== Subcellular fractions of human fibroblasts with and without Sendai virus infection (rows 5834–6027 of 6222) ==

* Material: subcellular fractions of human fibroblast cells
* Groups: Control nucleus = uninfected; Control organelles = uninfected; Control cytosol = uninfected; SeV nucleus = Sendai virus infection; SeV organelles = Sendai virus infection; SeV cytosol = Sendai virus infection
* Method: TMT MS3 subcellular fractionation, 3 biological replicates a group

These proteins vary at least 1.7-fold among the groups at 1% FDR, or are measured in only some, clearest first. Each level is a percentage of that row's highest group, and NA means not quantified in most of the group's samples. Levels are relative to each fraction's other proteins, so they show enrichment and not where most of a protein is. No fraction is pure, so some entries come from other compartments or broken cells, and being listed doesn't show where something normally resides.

ARHGEF40: Control nucleus = 58, Control organelles = 94, Control cytosol = 87, SeV nucleus = 54, SeV organelles = 100, SeV cytosol = 84; YIF1B: Control nucleus = 45, Control organelles = 91, Control cytosol = 43, SeV nucleus = 47, SeV organelles = 100, SeV cytosol = 42; NENF: Control nucleus = 80, Control organelles = 100, Control cytosol = 54, SeV nucleus = 75, SeV organelles = 98, SeV cytosol = 61; KIF14: Control nucleus = 52, Control organelles = 92, Control cytosol = 53, SeV nucleus = 55, SeV organelles = 100, SeV cytosol = 53; SHOC2: Control nucleus = 78, Control organelles = 95, Control cytosol = 56, SeV nucleus = 74, SeV organelles = 100, SeV cytosol = 52; MTFR1: Control nucleus = 68, Control organelles = 100, Control cytosol = 51, SeV nucleus = 65, SeV organelles = 94, SeV cytosol = 45; PGRMC2: Control nucleus = 94, Control organelles = 100, Control cytosol = 50, SeV nucleus = 96, SeV organelles = 98, SeV cytosol = 49; CFAP97: Control nucleus = 49, Control organelles = 96, Control cytosol = 99, SeV nucleus = 43, SeV organelles = 81, SeV cytosol = 100; PHLDB1: Control nucleus = 53, Control organelles = 70, Control cytosol = 100, SeV nucleus = 63, SeV organelles = 84, SeV cytosol = 87; LARS2: Control nucleus = 90, Control organelles = 92, Control cytosol = 38, SeV nucleus = 89, SeV organelles = 100, SeV cytosol = 40; EEF1G: Control nucleus = 55, Control organelles = 91, Control cytosol = 86, SeV nucleus = 52, SeV organelles = 100, SeV cytosol = 86.
PLEC: Control nucleus = 100, Control organelles = 77, Control cytosol = 62, SeV nucleus = 93, SeV organelles = 83, SeV cytosol = 56; RFLNB: Control nucleus = 100, Control organelles = 54, Control cytosol = 56, SeV nucleus = 85, SeV organelles = 48, SeV cytosol = 49; EAF1: Control nucleus = 92, Control organelles = 39, Control cytosol = 84, SeV nucleus = 100, SeV organelles = 41, SeV cytosol = 97; MUL1: Control nucleus = 100, Control organelles = 83, Control cytosol = 36, SeV nucleus = 88, SeV organelles = 70, SeV cytosol = 31; NID1: Control nucleus = 89, Control organelles = 100, Control cytosol = 48, SeV nucleus = 94, SeV organelles = 98, SeV cytosol = 50; HINT3: Control nucleus = 46, Control organelles = 79, Control cytosol = 94, SeV nucleus = 46, SeV organelles = 81, SeV cytosol = 100; RCN3: Control nucleus = 92, Control organelles = 96, Control cytosol = 54, SeV nucleus = 99, SeV organelles = 100, SeV cytosol = 55; GHDC: Control nucleus = 61, Control organelles = 100, Control cytosol = 39, SeV nucleus = 58, SeV organelles = 88, SeV cytosol = 29; FMN1: Control nucleus = 48, Control organelles = 88, Control cytosol = 88, SeV nucleus = 45, SeV organelles = 100, SeV cytosol = 90; C2CD5: Control nucleus = 57, Control organelles = 99, Control cytosol = 70, SeV nucleus = 54, SeV organelles = 100, SeV cytosol = 65; MTMR10: Control nucleus = 69, Control organelles = 90, Control cytosol = 46, SeV nucleus = 64, SeV organelles = 100, SeV cytosol = 50.
TAF1: Control nucleus = 100, Control organelles = 32, Control cytosol = 43, SeV nucleus = 90, SeV organelles = 34, SeV cytosol = 41; ACOT8: Control nucleus = 70, Control organelles = 98, Control cytosol = 46, SeV nucleus = 71, SeV organelles = 100, SeV cytosol = 46; RALGAPA1: Control nucleus = 41, Control organelles = 100, Control cytosol = 71, SeV nucleus = 43, SeV organelles = 84, SeV cytosol = 65; NXT2: Control nucleus = 82, Control organelles = 50, Control cytosol = 60, SeV nucleus = 100, SeV organelles = 44, SeV cytosol = 61; VEPH1: Control nucleus = 75, Control organelles = 100, Control cytosol = 51, SeV nucleus = 71, SeV organelles = 97, SeV cytosol = 49; IFT20: Control nucleus = 48, Control organelles = 98, Control cytosol = 51, SeV nucleus = 39, SeV organelles = 100, SeV cytosol = 53; IBA57: Control nucleus = 83, Control organelles = 94, Control cytosol = 44, SeV nucleus = 79, SeV organelles = 100, SeV cytosol = 50; GFM2: Control nucleus = 80, Control organelles = 100, Control cytosol = 46, SeV nucleus = 72, SeV organelles = 96, SeV cytosol = 49; ARPC4: Control nucleus = 51, Control organelles = 63, Control cytosol = 100, SeV nucleus = 50, SeV organelles = 70, SeV cytosol = 95; LAMA1: Control nucleus = 93, Control organelles = 89, Control cytosol = 46, SeV nucleus = 87, SeV organelles = 100, SeV cytosol = 44; POLR3D: Control nucleus = 92, Control organelles = 48, Control cytosol = 69, SeV nucleus = 100, SeV organelles = 51, SeV cytosol = 84.
POFUT2: Control nucleus = 71, Control organelles = 96, Control cytosol = 60, SeV nucleus = 73, SeV organelles = 100, SeV cytosol = 53; RASGRF2: Control nucleus = 44, Control organelles = 60, Control cytosol = 100, SeV nucleus = 45, SeV organelles = 68, SeV cytosol = 84; MRPS12: Control nucleus = 84, Control organelles = 100, Control cytosol = 46, SeV nucleus = 79, SeV organelles = 87, SeV cytosol = 41; RAC1: Control nucleus = 55, Control organelles = 100, Control cytosol = 50, SeV nucleus = 56, SeV organelles = 94, SeV cytosol = 53; LUZP1: Control nucleus = 96, Control organelles = 93, Control cytosol = 53, SeV nucleus = 86, SeV organelles = 100, SeV cytosol = 58; ERO1A: Control nucleus = 79, Control organelles = 100, Control cytosol = 54, SeV nucleus = 82, SeV organelles = 100, SeV cytosol = 57; TRAF7: Control nucleus = 53, Control organelles = 72, Control cytosol = 98, SeV nucleus = 55, SeV organelles = 76, SeV cytosol = 100; C2CD3: Control nucleus = 44, Control organelles = 100, Control cytosol = 97, SeV nucleus = 35, SeV organelles = 92, SeV cytosol = 85; PNMA2: Control nucleus = 29, Control organelles = 28, Control cytosol = 74, SeV nucleus = 28, SeV organelles = 31, SeV cytosol = 100; IGFBP4: Control nucleus = 71, Control organelles = 100, Control cytosol = 51, SeV nucleus = 61, SeV organelles = 91, SeV cytosol = 54; FYN: Control nucleus = 60, Control organelles = 93, Control cytosol = 41, SeV nucleus = 59, SeV organelles = 100, SeV cytosol = 32.
LSG1: Control nucleus = 85, Control organelles = 100, Control cytosol = 47, SeV nucleus = 84, SeV organelles = 100, SeV cytosol = 46; CALU: Control nucleus = 83, Control organelles = 100, Control cytosol = 48, SeV nucleus = 78, SeV organelles = 92, SeV cytosol = 52; TXNDC12: Control nucleus = 81, Control organelles = 100, Control cytosol = 54, SeV nucleus = 77, SeV organelles = 92, SeV cytosol = 52; EIF3E: Control nucleus = 54, Control organelles = 100, Control cytosol = 96, SeV nucleus = 51, SeV organelles = 97, SeV cytosol = 92; NDUFB9: Control nucleus = 88, Control organelles = 70, Control cytosol = 29, SeV nucleus = 100, SeV organelles = 75, SeV cytosol = 28; EIF2A: Control nucleus = 48, Control organelles = 87, Control cytosol = 60, SeV nucleus = 52, SeV organelles = 100, SeV cytosol = 63; GCSH: Control nucleus = 73, Control organelles = 100, Control cytosol = 47, SeV nucleus = 71, SeV organelles = 92, SeV cytosol = 51; TUBG2: Control nucleus = 55, Control organelles = 94, Control cytosol = 54, SeV nucleus = 62, SeV organelles = 100, SeV cytosol = 50; HLA-E: Control nucleus = 74, Control organelles = 95, Control cytosol = 40, SeV nucleus = 90, SeV organelles = 100, SeV cytosol = 42; ABL2: Control nucleus = 51, Control organelles = 60, Control cytosol = 94, SeV nucleus = 52, SeV organelles = 74, SeV cytosol = 100; DYNC2H1: Control nucleus = 57, Control organelles = 87, Control cytosol = 100, SeV nucleus = 55, SeV organelles = 89, SeV cytosol = 91.
DGKZ: Control nucleus = 44, Control organelles = 65, Control cytosol = 100, SeV nucleus = 47, SeV organelles = 67, SeV cytosol = 99; BMPR2: Control nucleus = 76, Control organelles = 100, Control cytosol = 41, SeV nucleus = 83, SeV organelles = 86, SeV cytosol = 41; GLA: Control nucleus = 48, Control organelles = 100, Control cytosol = 42, SeV nucleus = 49, SeV organelles = 88, SeV cytosol = 43; NSMCE2: Control nucleus = 100, Control organelles = 47, Control cytosol = 66, SeV nucleus = 98, SeV organelles = 50, SeV cytosol = 67; PPP1R35: Control nucleus = 45, Control organelles = 100, Control cytosol = 87, SeV nucleus = 48, SeV organelles = 93, SeV cytosol = 71; EEF1B2: Control nucleus = 49, Control organelles = 93, Control cytosol = 81, SeV nucleus = 49, SeV organelles = 100, SeV cytosol = 81; SCLT1: Control nucleus = 45, Control organelles = 100, Control cytosol = 46, SeV nucleus = 43, SeV organelles = 85, SeV cytosol = 56; APOE: Control nucleus = 43, Control organelles = 86, Control cytosol = 45, SeV nucleus = 40, SeV organelles = 100, SeV cytosol = 39; JCAD: Control nucleus = 61, Control organelles = 48, Control cytosol = 100, SeV nucleus = 58, SeV organelles = 48, SeV cytosol = 82; TGFB2: Control nucleus = 59, Control organelles = 100, Control cytosol = 43, SeV nucleus = 53, SeV organelles = 98, SeV cytosol = 50; PYM1: Control nucleus = 49, Control organelles = 100, Control cytosol = 58, SeV nucleus = 49, SeV organelles = 100, SeV cytosol = 67.
MTX3: Control nucleus = 75, Control organelles = 100, Control cytosol = 48, SeV nucleus = 72, SeV organelles = 88, SeV cytosol = 47; TTC13: Control nucleus = 82, Control organelles = 100, Control cytosol = 48, SeV nucleus = 81, SeV organelles = 91, SeV cytosol = 53; IFT74: Control nucleus = 48, Control organelles = 76, Control cytosol = 93, SeV nucleus = 47, SeV organelles = 79, SeV cytosol = 100; CWC25: Control nucleus = 85, Control organelles = 33, Control cytosol = 51, SeV nucleus = 100, SeV organelles = 36, SeV cytosol = 47; RPL37: Control nucleus = 41, Control organelles = 81, Control cytosol = 40, SeV nucleus = 37, SeV organelles = 100, SeV cytosol = 36; SRP19: Control nucleus = 57, Control organelles = 64, Control cytosol = 96, SeV nucleus = 58, SeV organelles = 62, SeV cytosol = 100; DGUOK: Control nucleus = 72, Control organelles = 100, Control cytosol = 45, SeV nucleus = 66, SeV organelles = 80, SeV cytosol = 40; KLHL20: Control nucleus = 41, Control organelles = 86, Control cytosol = 100, SeV nucleus = 46, SeV organelles = 74, SeV cytosol = 94; APOBEC3C: Control nucleus = 57, Control organelles = 100, Control cytosol = 47, SeV nucleus = 59, SeV organelles = 93, SeV cytosol = 48; EMILIN1: Control nucleus = 66, Control organelles = 91, Control cytosol = 48, SeV nucleus = 75, SeV organelles = 100, SeV cytosol = 50; XPR1: Control nucleus = 90, Control organelles = 89, Control cytosol = 45, SeV nucleus = 100, SeV organelles = 94, SeV cytosol = 47.
ADAT1: Control nucleus = 45, Control organelles = 37, Control cytosol = 93, SeV nucleus = 44, SeV organelles = 34, SeV cytosol = 100; USP3: Control nucleus = 88, Control organelles = 35, Control cytosol = 61, SeV nucleus = 100, SeV organelles = 37, SeV cytosol = 40; KIZ: Control nucleus = 46, Control organelles = 64, Control cytosol = 100, SeV nucleus = 43, SeV organelles = 76, SeV cytosol = 71; PCDHGC3: Control nucleus = 65, Control organelles = 100, Control cytosol = 55, SeV nucleus = 59, SeV organelles = 100, SeV cytosol = 51; R3HDM2: Control nucleus = 55, Control organelles = 97, Control cytosol = 87, SeV nucleus = 47, SeV organelles = 100, SeV cytosol = 89; RPL19: Control nucleus = 50, Control organelles = 100, Control cytosol = 38, SeV nucleus = 51, SeV organelles = 95, SeV cytosol = 36; TFAP4: Control nucleus = 100, Control organelles = 45, Control cytosol = 56, SeV nucleus = 76, SeV organelles = 44, SeV cytosol = 46; TRIM56: Control nucleus = 55, Control organelles = 96, Control cytosol = 67, SeV nucleus = 60, SeV organelles = 100, SeV cytosol = 73; PCDHGB4: Control nucleus = 82, Control organelles = 100, Control cytosol = 47, SeV nucleus = 65, SeV organelles = 87, SeV cytosol = 47; SLC25A46: Control nucleus = 94, Control organelles = 95, Control cytosol = 38, SeV nucleus = 86, SeV organelles = 100, SeV cytosol = 40; SUPT20H: Control nucleus = 95, Control organelles = 44, Control cytosol = 52, SeV nucleus = 100, SeV organelles = 28, SeV cytosol = 60.
ASAP1: Control nucleus = 60, Control organelles = 98, Control cytosol = 87, SeV nucleus = 57, SeV organelles = 100, SeV cytosol = 91; AHNAK: Control nucleus = 88, Control organelles = 99, Control cytosol = 60, SeV nucleus = 87, SeV organelles = 100, SeV cytosol = 57; TEFM: Control nucleus = 81, Control organelles = 100, Control cytosol = 43, SeV nucleus = 79, SeV organelles = 91, SeV cytosol = 44; MTERF3: Control nucleus = 82, Control organelles = 100, Control cytosol = 48, SeV nucleus = 71, SeV organelles = 96, SeV cytosol = 43; VPS28: Control nucleus = 46, Control organelles = 69, Control cytosol = 98, SeV nucleus = 51, SeV organelles = 59, SeV cytosol = 100; SERF2: Control nucleus = 56, Control organelles = 100, Control cytosol = 41, SeV nucleus = 71, SeV organelles = 87, SeV cytosol = 53; AP5Z1: Control nucleus = 43, Control organelles = 88, Control cytosol = 84, SeV nucleus = 45, SeV organelles = 80, SeV cytosol = 100; GSK3B: Control nucleus = 53, Control organelles = 100, Control cytosol = 84, SeV nucleus = 51, SeV organelles = 92, SeV cytosol = 84; TAPT1: Control nucleus = 67, Control organelles = 97, Control cytosol = 32, SeV nucleus = 68, SeV organelles = 100, SeV cytosol = 34; TRIM3: Control nucleus = 58, Control organelles = 91, Control cytosol = 97, SeV nucleus = 56, SeV organelles = 100, SeV cytosol = 95; NAA40: Control nucleus = 41, Control organelles = 100, Control cytosol = 73, SeV nucleus = 43, SeV organelles = 84, SeV cytosol = 85.
NARS2: Control nucleus = 67, Control organelles = 100, Control cytosol = 34, SeV nucleus = 65, SeV organelles = 96, SeV cytosol = 50; RPS27: Control nucleus = 57, Control organelles = 99, Control cytosol = 55, SeV nucleus = 61, SeV organelles = 100, SeV cytosol = 52; RNF41: Control nucleus = 50, Control organelles = 95, Control cytosol = 100, SeV nucleus = 49, SeV organelles = 84, SeV cytosol = 93; UNK: Control nucleus = 55, Control organelles = 96, Control cytosol = 95, SeV nucleus = 51, SeV organelles = 100, SeV cytosol = 92; PIK3CD: Control nucleus = 47, Control organelles = 67, Control cytosol = 78, SeV nucleus = 49, SeV organelles = 73, SeV cytosol = 100; UGCG: Control nucleus = 77, Control organelles = 100, Control cytosol = 43, SeV nucleus = 72, SeV organelles = 91, SeV cytosol = 42; CCDC57: Control nucleus = 37, Control organelles = 63, Control cytosol = 100, SeV nucleus = 36, SeV organelles = 57, SeV cytosol = 81; COLGALT2: Control nucleus = 96, Control organelles = 100, Control cytosol = 48, SeV nucleus = 93, SeV organelles = 96, SeV cytosol = 48; ZMYM2: Control nucleus = 100, Control organelles = 37, Control cytosol = 31, SeV nucleus = 88, SeV organelles = 36, SeV cytosol = 43; CLDND1: Control nucleus = 73, Control organelles = 100, Control cytosol = 41, SeV nucleus = 65, SeV organelles = 99, SeV cytosol = 39; NF1: Control nucleus = 59, Control organelles = 100, Control cytosol = 53, SeV nucleus = 56, SeV organelles = 100, SeV cytosol = 51.
GATC: Control nucleus = 100, Control organelles = 95, Control cytosol = 44, SeV nucleus = 100, SeV organelles = 98, SeV cytosol = 42; CEP192: Control nucleus = 51, Control organelles = 75, Control cytosol = 100, SeV nucleus = 52, SeV organelles = 79, SeV cytosol = 97; SSR1: Control nucleus = 70, Control organelles = 100, Control cytosol = 40, SeV nucleus = 69, SeV organelles = 100, SeV cytosol = 44; RPS27A: Control nucleus = 58, Control organelles = 60, Control cytosol = 100, SeV nucleus = 61, SeV organelles = 60, SeV cytosol = 94; RPL36AL: Control nucleus = 45, Control organelles = 82, Control cytosol = 45, SeV nucleus = 47, SeV organelles = 100, SeV cytosol = 45; MKRN2: Control nucleus = 59, Control organelles = 84, Control cytosol = 99, SeV nucleus = 54, SeV organelles = 79, SeV cytosol = 100; ANK3: Control nucleus = 46, Control organelles = 73, Control cytosol = 100, SeV nucleus = 43, SeV organelles = 66, SeV cytosol = 97; BORCS6: Control nucleus = 45, Control organelles = 94, Control cytosol = 62, SeV nucleus = 42, SeV organelles = 100, SeV cytosol = 59; ATG13: Control nucleus = 40, Control organelles = 32, Control cytosol = 100, SeV nucleus = 39, SeV organelles = 33, SeV cytosol = 81; UBAP2: Control nucleus = 50, Control organelles = 84, Control cytosol = 64, SeV nucleus = 51, SeV organelles = 100, SeV cytosol = 59; ERCC1: Control nucleus = 83, Control organelles = 52, Control cytosol = 79, SeV nucleus = 100, SeV organelles = 49, SeV cytosol = 85.
GDE1: Control nucleus = 59, Control organelles = 96, Control cytosol = 37, SeV nucleus = 60, SeV organelles = 100, SeV cytosol = 39; SH3D19: Control nucleus = 50, Control organelles = 61, Control cytosol = 100, SeV nucleus = 42, SeV organelles = 60, SeV cytosol = 88; PHF1: Control nucleus = 94, Control organelles = 57, Control cytosol = 39, SeV nucleus = 100, SeV organelles = 52, SeV cytosol = 41; CEP128: Control nucleus = 44, Control organelles = 85, Control cytosol = 50, SeV nucleus = 45, SeV organelles = 100, SeV cytosol = 38; FAT4: Control nucleus = 68, Control organelles = 100, Control cytosol = 38, SeV nucleus = 67, SeV organelles = 93, SeV cytosol = 36; ATXN2L: Control nucleus = 58, Control organelles = 100, Control cytosol = 61, SeV nucleus = 56, SeV organelles = 99, SeV cytosol = 59; PRXL2C: Control nucleus = 74, Control organelles = 98, Control cytosol = 46, SeV nucleus = 82, SeV organelles = 100, SeV cytosol = 56; CDC42SE1: Control nucleus = 83, Control organelles = 87, Control cytosol = 38, SeV nucleus = 100, SeV organelles = 89, SeV cytosol = 33; RBPMS: Control nucleus = 60, Control organelles = 54, Control cytosol = 99, SeV nucleus = 59, SeV organelles = 49, SeV cytosol = 100; RAD54B: Control nucleus = 93, Control organelles = 64, Control cytosol = 52, SeV nucleus = 100, SeV organelles = 57, SeV cytosol = 53; HK1: Control nucleus = 86, Control organelles = 91, Control cytosol = 64, SeV nucleus = 74, SeV organelles = 100, SeV cytosol = 53.
TBC1D24: Control nucleus = 47, Control organelles = 100, Control cytosol = 68, SeV nucleus = 47, SeV organelles = 97, SeV cytosol = 69; LAMTOR5: Control nucleus = 38, Control organelles = 100, Control cytosol = 56, SeV nucleus = 44, SeV organelles = 91, SeV cytosol = 79; CORO7: Control nucleus = 41, Control organelles = 49, Control cytosol = 91, SeV nucleus = 37, SeV organelles = 46, SeV cytosol = 100; FZD6: Control nucleus = 81, Control organelles = 93, Control cytosol = 46, SeV nucleus = 72, SeV organelles = 100, SeV cytosol = 43; SH3BP1: Control nucleus = 57, Control organelles = 90, Control cytosol = 86, SeV nucleus = 61, SeV organelles = 100, SeV cytosol = 82; AGFG2: Control nucleus = 50, Control organelles = 60, Control cytosol = 95, SeV nucleus = 48, SeV organelles = 64, SeV cytosol = 100; R3HDM1: Control nucleus = 55, Control organelles = 100, Control cytosol = 85, SeV nucleus = 49, SeV organelles = 83, SeV cytosol = 88; RNF13: Control nucleus = 39, Control organelles = 100, Control cytosol = 42, SeV nucleus = 40, SeV organelles = 95, SeV cytosol = 40; SPG11: Control nucleus = 49, Control organelles = 94, Control cytosol = 80, SeV nucleus = 50, SeV organelles = 100, SeV cytosol = 83; AGO3: Control nucleus = 46, Control organelles = 89, Control cytosol = 56, SeV nucleus = 47, SeV organelles = 100, SeV cytosol = 55; MRTO4: Control nucleus = 99, Control organelles = 56, Control cytosol = 77, SeV nucleus = 100, SeV organelles = 55, SeV cytosol = 85.
NUMBL: Control nucleus = 48, Control organelles = 99, Control cytosol = 82, SeV nucleus = 48, SeV organelles = 100, SeV cytosol = 67; AIFM2: Control nucleus = 55, Control organelles = 86, Control cytosol = 50, SeV nucleus = 57, SeV organelles = 100, SeV cytosol = 52; FKBP14: Control nucleus = 88, Control organelles = 82, Control cytosol = 45, SeV nucleus = 100, SeV organelles = 82, SeV cytosol = 40; MARK2: Control nucleus = 58, Control organelles = 94, Control cytosol = 46, SeV nucleus = 62, SeV organelles = 100, SeV cytosol = 47; TCF25: Control nucleus = 54, Control organelles = 76, Control cytosol = 100, SeV nucleus = 54, SeV organelles = 88, SeV cytosol = 92; LUC7L: Control nucleus = 92, Control organelles = 57, Control cytosol = 59, SeV nucleus = 100, SeV organelles = 57, SeV cytosol = 60; MTERF4: Control nucleus = 82, Control organelles = 97, Control cytosol = 40, SeV nucleus = 82, SeV organelles = 100, SeV cytosol = 34; ERGIC1: Control nucleus = 82, Control organelles = 100, Control cytosol = 42, SeV nucleus = 95, SeV organelles = 96, SeV cytosol = 41; SYTL2: Control nucleus = 60, Control organelles = 100, Control cytosol = 47, SeV nucleus = 62, SeV organelles = 97, SeV cytosol = 47; POLG: Control nucleus = 77, Control organelles = 100, Control cytosol = 41, SeV nucleus = 76, SeV organelles = 98, SeV cytosol = 38; CCDC14: Control nucleus = 52, Control organelles = 97, Control cytosol = 79, SeV nucleus = 54, SeV organelles = 100, SeV cytosol = 81.
SH3KBP1: Control nucleus = 54, Control organelles = 89, Control cytosol = 96, SeV nucleus = 56, SeV organelles = 100, SeV cytosol = 99; SNTA1: Control nucleus = 46, Control organelles = 48, Control cytosol = 100, SeV nucleus = 46, SeV organelles = 54, SeV cytosol = 92; PLEKHA5: Control nucleus = 51, Control organelles = 100, Control cytosol = 55, SeV nucleus = 59, SeV organelles = 96, SeV cytosol = 57; TCAF2: Control nucleus = 48, Control organelles = 95, Control cytosol = 79, SeV nucleus = 46, SeV organelles = 100, SeV cytosol = 76; LSM14B: Control nucleus = 49, Control organelles = 98, Control cytosol = 77, SeV nucleus = 50, SeV organelles = 100, SeV cytosol = 74; CCDC117: Control nucleus = 52, Control organelles = 35, Control cytosol = 77, SeV nucleus = 58, SeV organelles = 43, SeV cytosol = 100; TRIM22: Control nucleus = 100, Control organelles = 44, Control cytosol = 50, SeV nucleus = 92, SeV organelles = 50, SeV cytosol = 54; CHP1: Control nucleus = 77, Control organelles = 100, Control cytosol = 50, SeV nucleus = 75, SeV organelles = 97, SeV cytosol = 47; D2HGDH: Control nucleus = 88, Control organelles = 100, Control cytosol = 50, SeV nucleus = 74, SeV organelles = 90, SeV cytosol = 57; MID2: Control nucleus = 47, Control organelles = 100, Control cytosol = 75, SeV nucleus = 48, SeV organelles = 98, SeV cytosol = 78; PLCB1: Control nucleus = 58, Control organelles = 92, Control cytosol = 79, SeV nucleus = 54, SeV organelles = 100, SeV cytosol = 87.
BTBD1: Control nucleus = 38, Control organelles = 80, Control cytosol = 99, SeV nucleus = 38, SeV organelles = 86, SeV cytosol = 100; PAN2: Control nucleus = 36, Control organelles = 60, Control cytosol = 72, SeV nucleus = 37, SeV organelles = 75, SeV cytosol = 100; PDZD8: Control nucleus = 64, Control organelles = 100, Control cytosol = 32, SeV nucleus = 64, SeV organelles = 97, SeV cytosol = 37; LRP8: Control nucleus = 63, Control organelles = 100, Control cytosol = 43, SeV nucleus = 56, SeV organelles = 89, SeV cytosol = 39; ANAPC1: Control nucleus = 100, Control organelles = 55, Control cytosol = 68, SeV nucleus = 99, SeV organelles = 50, SeV cytosol = 80; RBMS2: Control nucleus = 49, Control organelles = 100, Control cytosol = 49, SeV nucleus = 49, SeV organelles = 81, SeV cytosol = 47; EIF4G3: Control nucleus = 49, Control organelles = 100, Control cytosol = 56, SeV nucleus = 49, SeV organelles = 91, SeV cytosol = 59; FRA10AC1: Control nucleus = 50, Control organelles = 35, Control cytosol = 100, SeV nucleus = 70, SeV organelles = 37, SeV cytosol = 98; MYO15A: Control nucleus = 45, Control organelles = 45, Control cytosol = 75, SeV nucleus = 34, SeV organelles = 37, SeV cytosol = 100; FAM193A: Control nucleus = 46, Control organelles = 100, Control cytosol = 48, SeV nucleus = 44, SeV organelles = 89, SeV cytosol = 43; LIMS2: Control nucleus = 91, Control organelles = 94, Control cytosol = 62, SeV nucleus = 89, SeV organelles = 100, SeV cytosol = 55.
NFX1: Control nucleus = 54, Control organelles = 100, Control cytosol = 78, SeV nucleus = 50, SeV organelles = 90, SeV cytosol = 71; CLUAP1: Control nucleus = 48, Control organelles = 64, Control cytosol = 100, SeV nucleus = 48, SeV organelles = 74, SeV cytosol = 91; EIF2D: Control nucleus = 56, Control organelles = 100, Control cytosol = 82, SeV nucleus = 54, SeV organelles = 87, SeV cytosol = 77; TRIP4: Control nucleus = 58, Control organelles = 100, Control cytosol = 78, SeV nucleus = 54, SeV organelles = 97, SeV cytosol = 69; MIB1: Control nucleus = 58, Control organelles = 87, Control cytosol = 74, SeV nucleus = 56, SeV organelles = 100, SeV cytosol = 79; FBXL12: Control nucleus = 93, Control organelles = 53, Control cytosol = 100, SeV nucleus = 91, SeV organelles = 51, SeV cytosol = 100; PHLPP2: Control nucleus = 37, Control organelles = 51, Control cytosol = 95, SeV nucleus = 39, SeV organelles = 44, SeV cytosol = 100; SCAP: Control nucleus = 67, Control organelles = 100, Control cytosol = 43, SeV nucleus = 67, SeV organelles = 95, SeV cytosol = 42; CAMK2G: Control nucleus = 55, Control organelles = 100, Control cytosol = 74, SeV nucleus = 50, SeV organelles = 99, SeV cytosol = 72; FBXL20: Control nucleus = 69, Control organelles = 97, Control cytosol = 49, SeV nucleus = 70, SeV organelles = 100, SeV cytosol = 52; EGLN1: Control nucleus = 55, Control organelles = 79, Control cytosol = 99, SeV nucleus = 62, SeV organelles = 75, SeV cytosol = 100.
KRIT1: Control nucleus = 81, Control organelles = 98, Control cytosol = 39, SeV nucleus = 78, SeV organelles = 100, SeV cytosol = 38; MUS81: Control nucleus = 100, Control organelles = 45, Control cytosol = 40, SeV nucleus = 90, SeV organelles = 41, SeV cytosol = 48; MID1: Control nucleus = 51, Control organelles = 95, Control cytosol = 96, SeV nucleus = 51, SeV organelles = 100, SeV cytosol = 100; RPL22L1: Control nucleus = 62, Control organelles = 88, Control cytosol = 56, SeV nucleus = 59, SeV organelles = 100, SeV cytosol = 54; ERAP2: Control nucleus = 82, Control organelles = 97, Control cytosol = 56, SeV nucleus = 84, SeV organelles = 100, SeV cytosol = 57; TNRC6A: Control nucleus = 55, Control organelles = 100, Control cytosol = 59, SeV nucleus = 50, SeV organelles = 91, SeV cytosol = 49; ABI1: Control nucleus = 45, Control organelles = 72, Control cytosol = 97, SeV nucleus = 50, SeV organelles = 89, SeV cytosol = 100.